**Phosphosite response to acute Cdk inhibition at metaphase I in meiotic budding yeast**

SK1 yeast carrying the analogue-sensitive Cdk allele cdc28-as1 (F88G) as their only Cdk were released synchronously from a prophase I block by estradiol-induced NDT80 expression. At metaphase I (60 min) the culture was split, and one half received 10 µM of the bulky ATP analogue 3-MB-PP1, which selectively blocks the enlarged ATP pocket of the mutant Cdc28, while the other half received solvent. Phosphopeptides from both arms were sampled every 5 minutes for 25 minutes and quantified with isobaric tags. Cdk inhibition prevents normal anaphase I, so the two arms also diverge in cell-cycle progression.

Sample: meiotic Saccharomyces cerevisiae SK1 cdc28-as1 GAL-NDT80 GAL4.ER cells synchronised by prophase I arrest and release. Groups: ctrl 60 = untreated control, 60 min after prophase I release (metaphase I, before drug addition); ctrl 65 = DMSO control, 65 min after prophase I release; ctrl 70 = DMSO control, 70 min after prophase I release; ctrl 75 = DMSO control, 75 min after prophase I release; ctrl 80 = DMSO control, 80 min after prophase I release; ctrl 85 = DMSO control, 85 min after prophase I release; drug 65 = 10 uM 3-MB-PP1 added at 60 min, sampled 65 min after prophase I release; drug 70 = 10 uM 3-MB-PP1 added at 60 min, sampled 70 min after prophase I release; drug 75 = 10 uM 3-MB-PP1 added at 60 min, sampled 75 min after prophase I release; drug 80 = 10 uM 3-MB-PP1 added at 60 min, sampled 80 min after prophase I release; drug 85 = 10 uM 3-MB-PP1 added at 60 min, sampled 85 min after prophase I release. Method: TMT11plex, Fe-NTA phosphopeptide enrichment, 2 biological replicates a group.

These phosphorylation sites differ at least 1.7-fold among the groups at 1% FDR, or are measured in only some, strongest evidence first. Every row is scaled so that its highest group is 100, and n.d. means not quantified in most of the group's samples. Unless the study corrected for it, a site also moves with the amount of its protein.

Gene,Residue,Accession,ctrl 60,ctrl 65,ctrl 70,ctrl 75,ctrl 80,ctrl 85,drug 65,drug 70,drug 75,drug 80,drug 85
YML119W,S176,Q03208,29,46,64,80,93,100,25,19,13,11,10
MPC54,S85,Q08550,34,47,58,73,86,100,17,12,10,10,10
LRS4,S220,Q04087,79,85,85,91,93,100,33,21,19,19,19
ACM1,S31,Q08981,76,97,99,100,93,99,45,29,19,16,14
CWP1,T137,P28319,13,21,31,44,58,69,24,42,58,88,100
NET1,T676,P47035,29,35,40,59,76,100,15,11,12,13,14
YML119W,S2,Q03208,20,19,19,22,33,42,32,45,64,83,100
GCS1,T217,P35197,50,65,74,85,91,100,27,19,20,20,20
IPL1,S38,P38991,46,68,93,100,100,90,37,29,24,23,22
SLI15,S448,P38283,100,97,86,81,76,78,47,30,25,22,20
ADY3,T171,Q07732,26,55,92,95,100,90,19,16,14,13,12
IPL1,T26,P38991,66,87,100,89,79,70,34,24,23,20,19
BOI2,S700,P39969,100,63,41,29,22,20,75,58,52,49,48
SSP1,S405,P38871,13,26,45,66,90,100,19,24,30,34,36
IPL1,S50,P38991,84,93,100,97,86,78,66,49,36,26,23
POG1,S168,P40473,62,71,74,82,88,100,45,35,31,28,26
FIN1,T68,Q03898,100,85,74,82,86,97,41,27,28,28,27
SPO13,S14,P23624,100,89,79,84,87,97,57,37,29,24,23
SSP1,S129,P38871,25,47,75,88,100,99,25,27,33,35,36
LRS4,S122,Q04087,28,24,20,20,21,23,52,73,82,92,100
SLI15,S183,P38283,86,100,97,97,91,97,56,43,40,37,35
GAL11,S810,P19659,85,88,95,97,100,96,60,42,35,29,28
PKC1,S797,P24583,54,79,100,94,84,74,46,38,31,25,23
DON1,S150,Q05610,33,41,49,62,83,100,34,34,28,28,26
SLI15,S414,P38283,46,41,33,29,28,32,56,66,75,92,100
SSD1,S286,P24276,64,84,100,92,81,70,41,32,33,32,32
CST9,T400,Q06032,100,75,51,41,32,33,73,58,49,45,42
CDC9,S58,P04819,72,86,98,100,95,90,54,43,38,35,34
BNI1,S1820,P41832,60,80,100,99,98,90,44,38,45,49,54
RCK2,S46,P38623,57,85,96,100,78,76,50,45,44,39,39
GCS1,T170,P35197,46,48,47,48,49,52,60,76,85,98,100
YNL195C,S190,P40168,41,41,39,42,45,49,47,57,75,91,100
DMA2,T46,P53924,43,59,70,82,90,100,56,66,75,86,93
ECM11,T111,Q04110,70,78,81,92,93,100,51,41,45,51,61
FIP1,S27,P45976,58,54,49,47,46,46,55,61,78,94,100
YNR014W,S136,P53719,51,52,52,55,57,59,55,63,78,93,100

Many sites that rise or stay high in the control, such as LRS4 S220, NET1 T676, MPC54 S85, ACM1 S31 and IPL1 sites, fall soon after drug addition and end several-fold below the control by 85 min. A smaller set rises only after inhibition, including LRS4 S122, SLI15 S414 and GCS1 T170. Some of these effects may be indirect, through loss of downstream kinases or phosphatase regulation, rather than direct Cdk targets.